## Polar metabolites in human SEM leukemia cells after copper chelation with BCS, with or without added copper chloride

SEM is a human B-cell acute lymphoblastic leukemia cell line. Bathocuproinedisulfonic acid (BCS) is a copper chelator that depletes cells of copper. Copper is needed by cytochrome c oxidase (complex IV) of the mitochondrial electron transport chain. Cells were grown for 14 days with vehicle, 50 µM BCS, 50 µM copper(II) chloride, or both together, and their polar metabolites were measured.

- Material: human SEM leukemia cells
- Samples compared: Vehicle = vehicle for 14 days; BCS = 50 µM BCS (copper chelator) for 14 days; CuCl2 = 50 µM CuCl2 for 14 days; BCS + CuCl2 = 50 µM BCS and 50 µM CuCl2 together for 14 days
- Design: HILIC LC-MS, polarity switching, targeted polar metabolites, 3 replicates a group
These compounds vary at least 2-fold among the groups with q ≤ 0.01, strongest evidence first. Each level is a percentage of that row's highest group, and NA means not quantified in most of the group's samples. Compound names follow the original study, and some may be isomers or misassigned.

Name,Vehicle,BCS,CuCl2,BCS + CuCl2
Ureidosuccinic acid,3,100,3,4
Citric acid,91,12,100,97
GMP,18,100,12,14
UDP-GlcNAc,97,18,98,100
UTP,89,10,88,100
Glycerol 3-phosphate,25,100,22,17
CTP,93,13,91,100
cis-Aconitic acid,86,14,100,96
Sedoheptulose 7-phosphate,21,100,20,24
Succinic acid,22,100,25,23
IMP,14,100,15,15
AMP,36,100,29,35
2-Oxoglutaric acid,83,29,100,98
Saccharopine,71,27,88,100
UDP,100,26,66,70
Phosphoenolpyruvic acid,53,31,74,100
CDP,100,28,74,70
N-Acetylmethionine,78,38,79,100
Aspartic acid,100,34,82,82
Fructose 6-phosphate or Glucose 1-phosphate,33,100,35,37
3-Methyl-2-oxovaleric acid,73,34,89,100
Pantothenic acid,68,40,100,80
GDP,64,100,45,45
5'-Methylthioadenosine,100,41,91,88

Cells given BCS alone stand apart. Ureidosuccinic acid (carbamoyl aspartate), succinate, glycerol 3-phosphate, IMP and GMP are highest in them, while aspartate, citrate, cis-aconitate, 2-oxoglutarate, UTP, CTP and UDP-GlcNAc are lowest. This fits impaired respiration limiting aspartate supply and pyrimidine synthesis. Adding copper alongside BCS returns these metabolites close to vehicle levels.